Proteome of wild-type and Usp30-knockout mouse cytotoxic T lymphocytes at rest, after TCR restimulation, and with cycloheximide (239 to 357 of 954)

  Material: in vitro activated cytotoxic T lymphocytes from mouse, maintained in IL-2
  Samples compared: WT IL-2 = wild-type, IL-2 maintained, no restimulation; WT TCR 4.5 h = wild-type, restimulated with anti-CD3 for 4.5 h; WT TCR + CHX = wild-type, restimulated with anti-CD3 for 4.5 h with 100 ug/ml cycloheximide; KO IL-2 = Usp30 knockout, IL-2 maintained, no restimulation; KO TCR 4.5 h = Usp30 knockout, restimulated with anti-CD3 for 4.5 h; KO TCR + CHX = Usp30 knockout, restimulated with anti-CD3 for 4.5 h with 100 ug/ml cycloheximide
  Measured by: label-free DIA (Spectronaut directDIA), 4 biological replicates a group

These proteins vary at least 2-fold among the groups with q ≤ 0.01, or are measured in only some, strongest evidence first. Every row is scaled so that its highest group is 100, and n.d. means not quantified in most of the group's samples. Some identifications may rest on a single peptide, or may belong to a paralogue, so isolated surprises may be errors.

Htra2 (Serine protease HTRA2, mitochondrial) [Q9JIY5]: WT IL-2 = 88, WT TCR 4.5 h = 91, WT TCR + CHX = 100, KO IL-2 = 25, KO TCR 4.5 h = 27, KO TCR + CHX = 25; Atp5if1 (ATPase inhibitor, mitochondrial) [O35143]: WT IL-2 = 90, WT TCR 4.5 h = 84, WT TCR + CHX = 100, KO IL-2 = 15, KO TCR 4.5 h = 19, KO TCR + CHX = 16; Q3TEI4 (Uncharacterized protein C15orf39 homolog): WT IL-2 = 57, WT TCR 4.5 h = 58, WT TCR + CHX = 5, KO IL-2 = 97, KO TCR 4.5 h = 100, KO TCR + CHX = 52; Supv3l1 (ATP-dependent RNA helicase SUPV3L1, mitochondrial) [Q80YD1]: WT IL-2 = 91, WT TCR 4.5 h = 100, WT TCR + CHX = 98, KO IL-2 = 30, KO TCR 4.5 h = 34, KO TCR + CHX = 25; Atp5pd (ATP synthase peripheral stalk subunit d, mitochondrial) [Q9DCX2]: WT IL-2 = 91, WT TCR 4.5 h = 99, WT TCR + CHX = 100, KO IL-2 = 22, KO TCR 4.5 h = 31, KO TCR + CHX = 27; Atp5f1e (ATP synthase F(1) complex subunit epsilon, mitochondrial) [P56382]: WT IL-2 = 100, WT TCR 4.5 h = 99, WT TCR + CHX = 96, KO IL-2 = 24, KO TCR 4.5 h = 31, KO TCR + CHX = 23; Lrpprc (Leucine-rich PPR motif-containing protein, mitochondrial) [Q6PB66]: WT IL-2 = 91, WT TCR 4.5 h = 96, WT TCR + CHX = 100, KO IL-2 = 27, KO TCR 4.5 h = 31, KO TCR + CHX = 25; Mrpl34 (Large ribosomal subunit protein bL34m) [Q99N91]: WT IL-2 = 88, WT TCR 4.5 h = 85, WT TCR + CHX = 100, KO IL-2 = 5, KO TCR 4.5 h = 6, KO TCR + CHX = 6; Mthfd1l (Monofunctional C1-tetrahydrofolate synthase, mitochondrial) [Q3V3R1]: WT IL-2 = 94, WT TCR 4.5 h = 95, WT TCR + CHX = 100, KO IL-2 = 36, KO TCR 4.5 h = 38, KO TCR + CHX = 36.
Pmpca (Mitochondrial-processing peptidase subunit alpha) [Q9DC61]: WT IL-2 = 88, WT TCR 4.5 h = 100, WT TCR + CHX = 92, KO IL-2 = 34, KO TCR 4.5 h = 34, KO TCR + CHX = 29; Hadhb (Trifunctional enzyme subunit beta, mitochondrial) [Q99JY0]: WT IL-2 = 96, WT TCR 4.5 h = 98, WT TCR + CHX = 100, KO IL-2 = 28, KO TCR 4.5 h = 33, KO TCR + CHX = 30; Gpd2 (Glycerol-3-phosphate dehydrogenase, mitochondrial) [Q64521]: WT IL-2 = 80, WT TCR 4.5 h = 100, WT TCR + CHX = 87, KO IL-2 = 25, KO TCR 4.5 h = 34, KO TCR + CHX = 25; Gcat (2-amino-3-ketobutyrate coenzyme A ligase, mitochondrial) [O88986]: WT IL-2 = 98, WT TCR 4.5 h = 98, WT TCR + CHX = 100, KO IL-2 = 17, KO TCR 4.5 h = 20, KO TCR + CHX = 19; Ndufb4 (NADH dehydrogenase [ubiquinone] 1 beta subcomplex subunit 4) [Q9CQC7]: WT IL-2 = 91, WT TCR 4.5 h = 100, WT TCR + CHX = 100, KO IL-2 = 23, KO TCR 4.5 h = 26, KO TCR + CHX = 25; Abhd10 (Palmitoyl-protein thioesterase ABHD10, mitochondrial) [Q6PE15]: WT IL-2 = 89, WT TCR 4.5 h = 100, WT TCR + CHX = 81, KO IL-2 = 18, KO TCR 4.5 h = 25, KO TCR + CHX = 12; Ifitm1 (Interferon-induced transmembrane protein 1) [Q9D103]: WT IL-2 = 100, WT TCR 4.5 h = 86, WT TCR + CHX = 70, KO IL-2 = 27, KO TCR 4.5 h = 29, KO TCR + CHX = 21; Rhot1 (Mitochondrial Rho GTPase 1) [Q8BG51]: WT IL-2 = 97, WT TCR 4.5 h = 100, WT TCR + CHX = 98, KO IL-2 = 29, KO TCR 4.5 h = 32, KO TCR + CHX = 20; Ndufb6 (NADH dehydrogenase [ubiquinone] 1 beta subcomplex subunit 6) [Q3UIU2]: WT IL-2 = 90, WT TCR 4.5 h = 100, WT TCR + CHX = 76, KO IL-2 = 14, KO TCR 4.5 h = 23, KO TCR + CHX = 14.
Atp5f1b (ATP synthase F(1) complex catalytic subunit beta, mitochondrial) [P56480]: WT IL-2 = 92, WT TCR 4.5 h = 99, WT TCR + CHX = 100, KO IL-2 = 37, KO TCR 4.5 h = 41, KO TCR + CHX = 37; Uqcr11 (Cytochrome b-c1 complex subunit 10) [Q9CPX8]: WT IL-2 = 97, WT TCR 4.5 h = 100, WT TCR + CHX = 91, KO IL-2 = 19, KO TCR 4.5 h = 28, KO TCR + CHX = 22; Lyrm7 (Complex III assembly factor LYRM7) [Q9DA03]: WT IL-2 = 100, WT TCR 4.5 h = 99, WT TCR + CHX = 98, KO IL-2 = 23, KO TCR 4.5 h = 24, KO TCR + CHX = 26; Srgn (Serglycin) [P13609]: WT IL-2 = 100, WT TCR 4.5 h = 92, WT TCR + CHX = 9, KO IL-2 = 59, KO TCR 4.5 h = 85, KO TCR + CHX = n.d.; Oat (Ornithine aminotransferase, mitochondrial) [P29758]: WT IL-2 = 98, WT TCR 4.5 h = 100, WT TCR + CHX = 84, KO IL-2 = 37, KO TCR 4.5 h = 37, KO TCR + CHX = 32; Slc25a17 (Peroxisomal membrane protein PMP34) [O70579]: WT IL-2 = 86, WT TCR 4.5 h = 100, WT TCR + CHX = 91, KO IL-2 = 18, KO TCR 4.5 h = 31, KO TCR + CHX = 20; Idh3g (Isocitrate dehydrogenase [NAD] subunit gamma 1, mitochondrial) [P70404]: WT IL-2 = 96, WT TCR 4.5 h = 100, WT TCR + CHX = 95, KO IL-2 = 30, KO TCR 4.5 h = 30, KO TCR + CHX = 27; Gls (Glutaminase kidney isoform, mitochondrial) [D3Z7P3]: WT IL-2 = 91, WT TCR 4.5 h = 100, WT TCR + CHX = 86, KO IL-2 = 27, KO TCR 4.5 h = 37, KO TCR + CHX = 28; Mtif2 (Translation initiation factor IF-2, mitochondrial) [Q91YJ5]: WT IL-2 = 91, WT TCR 4.5 h = 100, WT TCR + CHX = 100, KO IL-2 = 11, KO TCR 4.5 h = 16, KO TCR + CHX = 23.
Idh2 (Isocitrate dehydrogenase [NADP], mitochondrial) [P54071]: WT IL-2 = 88, WT TCR 4.5 h = 90, WT TCR + CHX = 100, KO IL-2 = 34, KO TCR 4.5 h = 36, KO TCR + CHX = 36; Timm13 (Mitochondrial import inner membrane translocase subunit Tim13) [P62075]: WT IL-2 = 100, WT TCR 4.5 h = 97, WT TCR + CHX = 81, KO IL-2 = 22, KO TCR 4.5 h = 27, KO TCR + CHX = 26; C1qbp (Complement component 1 Q subcomponent-binding protein, mitochondrial) [O35658]: WT IL-2 = 83, WT TCR 4.5 h = 100, WT TCR + CHX = 91, KO IL-2 = 27, KO TCR 4.5 h = 27, KO TCR + CHX = 30; Suox (Sulfite oxidase, mitochondrial) [Q8R086]: WT IL-2 = 100, WT TCR 4.5 h = 88, WT TCR + CHX = 96, KO IL-2 = 12, KO TCR 4.5 h = 33, KO TCR + CHX = 2; mt-Nd3 (NADH-ubiquinone oxidoreductase chain 3) [P03899]: WT IL-2 = 91, WT TCR 4.5 h = 96, WT TCR + CHX = 100, KO IL-2 = 22, KO TCR 4.5 h = 12, KO TCR + CHX = n.d.; Atp5po (ATP synthase peripheral stalk subunit OSCP, mitochondrial) [Q9DB20]: WT IL-2 = 90, WT TCR 4.5 h = 96, WT TCR + CHX = 100, KO IL-2 = 24, KO TCR 4.5 h = 27, KO TCR + CHX = 24; Mrps34 (Small ribosomal subunit protein mS34) [Q9JIK9]: WT IL-2 = 88, WT TCR 4.5 h = 100, WT TCR + CHX = 85, KO IL-2 = 13, KO TCR 4.5 h = 18, KO TCR + CHX = 14; Aco2 (Aconitate hydratase, mitochondrial) [Q99KI0]: WT IL-2 = 88, WT TCR 4.5 h = 93, WT TCR + CHX = 100, KO IL-2 = 32, KO TCR 4.5 h = 34, KO TCR + CHX = 32; Ca2 (Carbonic anhydrase 2) [P00920]: WT IL-2 = 12, WT TCR 4.5 h = 24, WT TCR + CHX = 12, KO IL-2 = 68, KO TCR 4.5 h = 100, KO TCR + CHX = 71.
Niban1 (Protein Niban 1) [Q3UW53]: WT IL-2 = 33, WT TCR 4.5 h = 33, WT TCR + CHX = 30, KO IL-2 = 100, KO TCR 4.5 h = 86, KO TCR + CHX = 95; Atp6ap1 (V-type proton ATPase subunit S1) [Q9R1Q9]: WT IL-2 = 94, WT TCR 4.5 h = 100, WT TCR + CHX = 44, KO IL-2 = 72, KO TCR 4.5 h = 100, KO TCR + CHX = 9; Ndfip2 (NEDD4 family-interacting protein 2) [Q91ZP6]: WT IL-2 = 81, WT TCR 4.5 h = 100, WT TCR + CHX = 10, KO IL-2 = 29, KO TCR 4.5 h = 74, KO TCR + CHX = 3; Clpb (Mitochondrial disaggregase) [Q60649]: WT IL-2 = 100, WT TCR 4.5 h = 93, WT TCR + CHX = 86, KO IL-2 = 29, KO TCR 4.5 h = 23, KO TCR + CHX = 17; Mrpl58 (Large ribosomal subunit protein mL62) [Q8R035]: WT IL-2 = 86, WT TCR 4.5 h = 100, WT TCR + CHX = 96, KO IL-2 = 14, KO TCR 4.5 h = 19, KO TCR + CHX = 7; Pdhb (Pyruvate dehydrogenase E1 component subunit beta, mitochondrial) [Q9D051]: WT IL-2 = 97, WT TCR 4.5 h = 100, WT TCR + CHX = 100, KO IL-2 = 31, KO TCR 4.5 h = 39, KO TCR + CHX = 34; Tnfrsf1b (Tumor necrosis factor receptor superfamily member 1B) [P25119]: WT IL-2 = 100, WT TCR 4.5 h = 29, WT TCR + CHX = 11, KO IL-2 = 42, KO TCR 4.5 h = 11, KO TCR + CHX = 5; Pmpcb (Mitochondrial-processing peptidase subunit beta) [Q9CXT8]: WT IL-2 = 93, WT TCR 4.5 h = 97, WT TCR + CHX = 100, KO IL-2 = 26, KO TCR 4.5 h = 32, KO TCR + CHX = 26; Rlim (E3 ubiquitin-protein ligase RLIM) [Q9WTV7]: WT IL-2 = 92, WT TCR 4.5 h = 100, WT TCR + CHX = 25, KO IL-2 = 72, KO TCR 4.5 h = 90, KO TCR + CHX = 17.
Acad9 (Complex I assembly factor ACAD9, mitochondrial) [Q8JZN5]: WT IL-2 = 87, WT TCR 4.5 h = 96, WT TCR + CHX = 100, KO IL-2 = 22, KO TCR 4.5 h = 21, KO TCR + CHX = 20; Iars2 (Isoleucine--tRNA ligase, mitochondrial) [Q8BIJ6]: WT IL-2 = 89, WT TCR 4.5 h = 92, WT TCR + CHX = 100, KO IL-2 = 34, KO TCR 4.5 h = 34, KO TCR + CHX = 36; Ccdc82 (Coiled-coil domain-containing protein 82) [Q6PG04]: WT IL-2 = 51, WT TCR 4.5 h = 26, WT TCR + CHX = 11, KO IL-2 = 100, KO TCR 4.5 h = 58, KO TCR + CHX = 28; Hint2 (Adenosine 5'-monophosphoramidase HINT2) [Q9D0S9]: WT IL-2 = 79, WT TCR 4.5 h = 100, WT TCR + CHX = 74, KO IL-2 = 18, KO TCR 4.5 h = 25, KO TCR + CHX = 14; Mrpl45 (Large ribosomal subunit protein mL45) [Q9D0Q7]: WT IL-2 = 93, WT TCR 4.5 h = 100, WT TCR + CHX = 98, KO IL-2 = 33, KO TCR 4.5 h = 37, KO TCR + CHX = 27; Mrpl27 (Large ribosomal subunit protein bL27m) [Q99N92]: WT IL-2 = 97, WT TCR 4.5 h = 100, WT TCR + CHX = 100, KO IL-2 = 8, KO TCR 4.5 h = 13, KO TCR + CHX = 15; Pnpt1 (Polyribonucleotide nucleotidyltransferase 1, mitochondrial) [Q8K1R3]: WT IL-2 = 90, WT TCR 4.5 h = 100, WT TCR + CHX = 100, KO IL-2 = 28, KO TCR 4.5 h = 35, KO TCR + CHX = 37; Fam162a (Protein FAM162A) [Q9D6U8]: WT IL-2 = 83, WT TCR 4.5 h = 100, WT TCR + CHX = 94, KO IL-2 = 16, KO TCR 4.5 h = 17, KO TCR + CHX = 15; Slc25a12 (Electrogenic aspartate/glutamate antiporter SLC25A12, mitochondrial) [Q8BH59]: WT IL-2 = 88, WT TCR 4.5 h = 93, WT TCR + CHX = 100, KO IL-2 = 25, KO TCR 4.5 h = 30, KO TCR + CHX = 32.
Atpaf2 (ATP synthase mitochondrial F1 complex assembly factor 2) [Q91YY4]: WT IL-2 = 82, WT TCR 4.5 h = 92, WT TCR + CHX = 100, KO IL-2 = 23, KO TCR 4.5 h = 19, KO TCR + CHX = 22; Ecsit (Evolutionarily conserved signaling intermediate in Toll pathway, mitochondrial) [Q9QZH6]: WT IL-2 = 100, WT TCR 4.5 h = 99, WT TCR + CHX = 98, KO IL-2 = 22, KO TCR 4.5 h = 29, KO TCR + CHX = 18; Rpusd3 (Mitochondrial mRNA pseudouridine synthase Rpusd3) [Q14AI6]: WT IL-2 = 100, WT TCR 4.5 h = 85, WT TCR + CHX = 95, KO IL-2 = 7, KO TCR 4.5 h = 20, KO TCR + CHX = 9; Dnaja3 (DnaJ homolog subfamily A member 3, mitochondrial) [Q99M87]: WT IL-2 = 90, WT TCR 4.5 h = 100, WT TCR + CHX = 93, KO IL-2 = 36, KO TCR 4.5 h = 40, KO TCR + CHX = 34; Mrps30 (Large ribosomal subunit protein mL65) [Q9D0G0]: WT IL-2 = 89, WT TCR 4.5 h = 100, WT TCR + CHX = 97, KO IL-2 = 20, KO TCR 4.5 h = 28, KO TCR + CHX = 17; Mrpl1 (Large ribosomal subunit protein uL1m) [Q99N96]: WT IL-2 = 96, WT TCR 4.5 h = 100, WT TCR + CHX = 100, KO IL-2 = 12, KO TCR 4.5 h = 17, KO TCR + CHX = 12; Tsfm (Elongation factor Ts, mitochondrial) [Q9CZR8]: WT IL-2 = 91, WT TCR 4.5 h = 96, WT TCR + CHX = 100, KO IL-2 = 29, KO TCR 4.5 h = 38, KO TCR + CHX = 37; Echs1 (Enoyl-CoA hydratase, mitochondrial) [Q8BH95]: WT IL-2 = 98, WT TCR 4.5 h = 99, WT TCR + CHX = 100, KO IL-2 = 30, KO TCR 4.5 h = 31, KO TCR + CHX = 28; Fos (Protein c-Fos) [P01101]: WT IL-2 = n.d., WT TCR 4.5 h = 8, WT TCR + CHX = 54, KO IL-2 = n.d., KO TCR 4.5 h = 12, KO TCR + CHX = 100.
Nadk2 (NAD kinase 2, mitochondrial) [Q8C5H8]: WT IL-2 = 84, WT TCR 4.5 h = 85, WT TCR + CHX = 100, KO IL-2 = 14, KO TCR 4.5 h = 13, KO TCR + CHX = 13; Atp5f1d (ATP synthase F(1) complex subunit delta, mitochondrial) [Q9D3D9]: WT IL-2 = 84, WT TCR 4.5 h = 100, WT TCR + CHX = 70, KO IL-2 = 31, KO TCR 4.5 h = 31, KO TCR + CHX = 22; Etfb (Electron transfer flavoprotein subunit beta) [Q9DCW4]: WT IL-2 = 90, WT TCR 4.5 h = 94, WT TCR + CHX = 100, KO IL-2 = 38, KO TCR 4.5 h = 41, KO TCR + CHX = 38; Cep170b (Centrosomal protein of 170 kDa protein B) [Q80U49]: WT IL-2 = 92, WT TCR 4.5 h = 86, WT TCR + CHX = 100, KO IL-2 = 28, KO TCR 4.5 h = 36, KO TCR + CHX = 30; Ccnd3 (G1/S-specific cyclin-D3) [P30282]: WT IL-2 = 100, WT TCR 4.5 h = 44, WT TCR + CHX = 16, KO IL-2 = 72, KO TCR 4.5 h = 53, KO TCR + CHX = 13; Atp5pb (ATP synthase peripheral stalk subunit b, mitochondrial) [Q9CQQ7]: WT IL-2 = 88, WT TCR 4.5 h = 100, WT TCR + CHX = 94, KO IL-2 = 23, KO TCR 4.5 h = 26, KO TCR + CHX = 30; Pdcd4 (Programmed cell death protein 4) [Q61823]: WT IL-2 = 77, WT TCR 4.5 h = 30, WT TCR + CHX = 22, KO IL-2 = 100, KO TCR 4.5 h = 42, KO TCR + CHX = 26; Hmgcs1 (Hydroxymethylglutaryl-CoA synthase, cytoplasmic) [Q8JZK9]: WT IL-2 = 98, WT TCR 4.5 h = 99, WT TCR + CHX = 100, KO IL-2 = 37, KO TCR 4.5 h = 42, KO TCR + CHX = 35; Mthfd2 (Bifunctional methylenetetrahydrofolate dehydrogenase/cyclohydrolase, mitochondrial) [P18155]: WT IL-2 = 87, WT TCR 4.5 h = 100, WT TCR + CHX = 81, KO IL-2 = 34, KO TCR 4.5 h = 43, KO TCR + CHX = 36.
Dars2 (Aspartate--tRNA ligase, mitochondrial) [Q8BIP0]: WT IL-2 = 87, WT TCR 4.5 h = 92, WT TCR + CHX = 100, KO IL-2 = 26, KO TCR 4.5 h = 20, KO TCR + CHX = 21; Vdac2 (Non-selective voltage-gated ion channel VDAC2) [Q60930]: WT IL-2 = 88, WT TCR 4.5 h = 94, WT TCR + CHX = 100, KO IL-2 = 34, KO TCR 4.5 h = 36, KO TCR + CHX = 34; Gcsh (Glycine cleavage system H protein, mitochondrial) [Q91WK5]: WT IL-2 = 95, WT TCR 4.5 h = 100, WT TCR + CHX = 80, KO IL-2 = 16, KO TCR 4.5 h = 28, KO TCR + CHX = 21; Ppif (Peptidyl-prolyl cis-trans isomerase F, mitochondrial) [Q99KR7]: WT IL-2 = 83, WT TCR 4.5 h = 100, WT TCR + CHX = 83, KO IL-2 = 22, KO TCR 4.5 h = 33, KO TCR + CHX = 24; Mtx1 (Metaxin-1) [P47802]: WT IL-2 = 90, WT TCR 4.5 h = 100, WT TCR + CHX = 94, KO IL-2 = 35, KO TCR 4.5 h = 43, KO TCR + CHX = 30; Tars2 (Threonine--tRNA ligase, mitochondrial) [Q3UQ84]: WT IL-2 = 97, WT TCR 4.5 h = 100, WT TCR + CHX = 96, KO IL-2 = 31, KO TCR 4.5 h = 30, KO TCR + CHX = 22; Cox15 (Heme A synthase COX15) [Q8BJ03]: WT IL-2 = 92, WT TCR 4.5 h = 100, WT TCR + CHX = 95, KO IL-2 = 16, KO TCR 4.5 h = 27, KO TCR + CHX = 27; Cox5b (Cytochrome c oxidase subunit 5B, mitochondrial) [P19536]: WT IL-2 = 100, WT TCR 4.5 h = 97, WT TCR + CHX = 82, KO IL-2 = 25, KO TCR 4.5 h = 47, KO TCR + CHX = 13; Timm17b (Mitochondrial import inner membrane translocase subunit Tim17-B) [Q9Z0V7]: WT IL-2 = 95, WT TCR 4.5 h = 93, WT TCR + CHX = 100, KO IL-2 = 11, KO TCR 4.5 h = 20, KO TCR + CHX = 14.
Klhl6 (Kelch-like protein 6) [Q6V595]: WT IL-2 = 99, WT TCR 4.5 h = 100, WT TCR + CHX = 34, KO IL-2 = 59, KO TCR 4.5 h = 47, KO TCR + CHX = 7; Mrps16 (Small ribosomal subunit protein bS16m) [Q9CPX7]: WT IL-2 = 94, WT TCR 4.5 h = 100, WT TCR + CHX = 94, KO IL-2 = 34, KO TCR 4.5 h = 37, KO TCR + CHX = 24; Hk1 (Hexokinase-1) [P17710]: WT IL-2 = 91, WT TCR 4.5 h = 91, WT TCR + CHX = 100, KO IL-2 = 37, KO TCR 4.5 h = 42, KO TCR + CHX = 41; Qrsl1 (Glutamyl-tRNA(Gln) amidotransferase subunit A, mitochondrial) [Q9CZN8]: WT IL-2 = 94, WT TCR 4.5 h = 87, WT TCR + CHX = 100, KO IL-2 = 24, KO TCR 4.5 h = 6, KO TCR + CHX = 21; Mrpl18 (Large ribosomal subunit protein uL18m) [Q9CQL5]: WT IL-2 = 97, WT TCR 4.5 h = 99, WT TCR + CHX = 100, KO IL-2 = 33, KO TCR 4.5 h = 37, KO TCR + CHX = 33; Sco2 (Protein SCO2 homolog, mitochondrial) [Q8VCL2]: WT IL-2 = 86, WT TCR 4.5 h = 100, WT TCR + CHX = 83, KO IL-2 = 9, KO TCR 4.5 h = 8, KO TCR + CHX = 8; Tefm (Transcription elongation factor, mitochondrial) [Q5SSK3]: WT IL-2 = 68, WT TCR 4.5 h = 100, WT TCR + CHX = 72, KO IL-2 = 21, KO TCR 4.5 h = 24, KO TCR + CHX = 17; Mtnd4 (NADH-ubiquinone oxidoreductase chain 4) [P03911]: WT IL-2 = 77, WT TCR 4.5 h = 100, WT TCR + CHX = 80, KO IL-2 = 14, KO TCR 4.5 h = 17, KO TCR + CHX = 23; Mrpl38 (Large ribosomal subunit protein mL38) [Q8K2M0]: WT IL-2 = 100, WT TCR 4.5 h = 99, WT TCR + CHX = 93, KO IL-2 = 23, KO TCR 4.5 h = 28, KO TCR + CHX = 18.
Mtco1 (Cytochrome c oxidase subunit 1) [P00397]: WT IL-2 = 73, WT TCR 4.5 h = 100, WT TCR + CHX = 73, KO IL-2 = 28, KO TCR 4.5 h = 13, KO TCR + CHX = 12; Cmc2 (COX assembly mitochondrial protein 2 homolog) [Q8K199]: WT IL-2 = 96, WT TCR 4.5 h = 99, WT TCR + CHX = 100, KO IL-2 = 13, KO TCR 4.5 h = 9, KO TCR + CHX = 10; Spp1 (Osteopontin) [P10923]: WT IL-2 = 20, WT TCR 4.5 h = 100, WT TCR + CHX = 10, KO IL-2 = 24, KO TCR 4.5 h = 49, KO TCR + CHX = 7; Atad3a (ATPase family AAA domain-containing protein 3A) [Q925I1]: WT IL-2 = 88, WT TCR 4.5 h = 97, WT TCR + CHX = 100, KO IL-2 = 32, KO TCR 4.5 h = 38, KO TCR + CHX = 35; Plxdc2 (Plexin domain-containing protein 2) [Q9DC11]: WT IL-2 = 57, WT TCR 4.5 h = 34, WT TCR + CHX = 12, KO IL-2 = 100, KO TCR 4.5 h = 55, KO TCR + CHX = 23; Acot13 (Acyl-coenzyme A thioesterase 13) [Q9CQR4]: WT IL-2 = 94, WT TCR 4.5 h = 94, WT TCR + CHX = 100, KO IL-2 = 29, KO TCR 4.5 h = 36, KO TCR + CHX = 29; Sesn2 (Sestrin-2) [P58043]: WT IL-2 = 52, WT TCR 4.5 h = 53, WT TCR + CHX = 21, KO IL-2 = 88, KO TCR 4.5 h = 100, KO TCR + CHX = 47; Ndufa3 (NADH dehydrogenase [ubiquinone] 1 alpha subcomplex subunit 3) [Q9CQ91]: WT IL-2 = 94, WT TCR 4.5 h = 100, WT TCR + CHX = 73, KO IL-2 = 7, KO TCR 4.5 h = 28, KO TCR + CHX = 18; Map1lc3b (Microtubule-associated protein 1 light chain 3 beta) [Q9CQV6]: WT IL-2 = 100, WT TCR 4.5 h = 88, WT TCR + CHX = 49, KO IL-2 = 58, KO TCR 4.5 h = 64, KO TCR + CHX = 31.
Pnpla2 (Patatin-like phospholipase domain-containing protein 2) [Q8BJ56]: WT IL-2 = 56, WT TCR 4.5 h = 53, WT TCR + CHX = 25, KO IL-2 = 100, KO TCR 4.5 h = 97, KO TCR + CHX = 84; Cbr4 (3-oxoacyl-[acyl-carrier-protein] reductase) [Q91VT4]: WT IL-2 = 88, WT TCR 4.5 h = 92, WT TCR + CHX = 100, KO IL-2 = 18, KO TCR 4.5 h = 20, KO TCR + CHX = 17; Opa3 (Optic atrophy 3 protein homolog) [Q505D7]: WT IL-2 = 86, WT TCR 4.5 h = 88, WT TCR + CHX = 100, KO IL-2 = 18, KO TCR 4.5 h = 9, KO TCR + CHX = n.d.; Acadvl (Very long-chain specific acyl-CoA dehydrogenase, mitochondrial) [P50544]: WT IL-2 = 99, WT TCR 4.5 h = 99, WT TCR + CHX = 100, KO IL-2 = 37, KO TCR 4.5 h = 43, KO TCR + CHX = 36; Arl4c (ADP-ribosylation factor-like protein 4C) [P61208]: WT IL-2 = 100, WT TCR 4.5 h = 41, WT TCR + CHX = 21, KO IL-2 = 34, KO TCR 4.5 h = 19, KO TCR + CHX = n.d.; Isca2 (Iron-sulfur cluster assembly 2 homolog, mitochondrial) [Q9DCB8]: WT IL-2 = 85, WT TCR 4.5 h = 100, WT TCR + CHX = 87, KO IL-2 = 26, KO TCR 4.5 h = 29, KO TCR + CHX = 19; Ndufaf3 (NADH dehydrogenase [ubiquinone] 1 alpha subcomplex assembly factor 3) [Q9JKL4]: WT IL-2 = 85, WT TCR 4.5 h = 99, WT TCR + CHX = 100, KO IL-2 = 14, KO TCR 4.5 h = 20, KO TCR + CHX = 14; Bcl2l11 (Bcl-2-like protein 11) [O54918]: WT IL-2 = 28, WT TCR 4.5 h = 49, WT TCR + CHX = 21, KO IL-2 = 100, KO TCR 4.5 h = 97, KO TCR + CHX = 89; Lif (Leukemia inhibitory factor) [P09056]: WT IL-2 = 73, WT TCR 4.5 h = 100, WT TCR + CHX = 19, KO IL-2 = 28, KO TCR 4.5 h = 77, KO TCR + CHX = 16.
Rrm1 (Ribonucleoside-diphosphate reductase large subunit) [P07742]: WT IL-2 = 100, WT TCR 4.5 h = 96, WT TCR + CHX = 92, KO IL-2 = 42, KO TCR 4.5 h = 42, KO TCR + CHX = 32; Sinhcaf (SIN3-HDAC complex-associated factor) [Q8C8M1]: WT IL-2 = 72, WT TCR 4.5 h = 100, WT TCR + CHX = 31, KO IL-2 = 53, KO TCR 4.5 h = 69, KO TCR + CHX = 22; Ube2s (Ubiquitin-conjugating enzyme E2 S) [Q921J4]: WT IL-2 = 84, WT TCR 4.5 h = 100, WT TCR + CHX = 35, KO IL-2 = 53, KO TCR 4.5 h = 74, KO TCR + CHX = 23; Rmdn1 (Regulator of microtubule dynamics protein 1) [Q9DCV4]: WT IL-2 = 93, WT TCR 4.5 h = 91, WT TCR + CHX = 100, KO IL-2 = 17, KO TCR 4.5 h = 17, KO TCR + CHX = 21; Antkmt (Adenine nucleotide translocase lysine N-methyltransferase) [Q501J2]: WT IL-2 = 100, WT TCR 4.5 h = 95, WT TCR + CHX = 98, KO IL-2 = 31, KO TCR 4.5 h = 28, KO TCR + CHX = 8; Mcat (Malonyl-CoA-acyl carrier protein transacylase, mitochondrial) [Q8R3F5]: WT IL-2 = 83, WT TCR 4.5 h = 96, WT TCR + CHX = 100, KO IL-2 = 29, KO TCR 4.5 h = 24, KO TCR + CHX = 7; Atad1 (Outer mitochondrial transmembrane helix translocase) [Q9D5T0]: WT IL-2 = 85, WT TCR 4.5 h = 100, WT TCR + CHX = 78, KO IL-2 = 35, KO TCR 4.5 h = 45, KO TCR + CHX = 32; Tagap1 (T-cell activation GTPase-activating protein 1) [P0CAX8]: WT IL-2 = 20, WT TCR 4.5 h = 100, WT TCR + CHX = 16, KO IL-2 = 9, KO TCR 4.5 h = 98, KO TCR + CHX = 32; Sod2 (Superoxide dismutase [Mn], mitochondrial) [P09671]: WT IL-2 = 90, WT TCR 4.5 h = 95, WT TCR + CHX = 100, KO IL-2 = 37, KO TCR 4.5 h = 37, KO TCR + CHX = 39.
Surf1 (Surfeit locus protein 1) [P09925]: WT IL-2 = 98, WT TCR 4.5 h = 100, WT TCR + CHX = 75, KO IL-2 = 28, KO TCR 4.5 h = 29, KO TCR + CHX = 17; Trmt10c (tRNA methyltransferase 10 homolog C) [Q3UFY8]: WT IL-2 = 83, WT TCR 4.5 h = 69, WT TCR + CHX = 100, KO IL-2 = 25, KO TCR 4.5 h = 13, KO TCR + CHX = 13.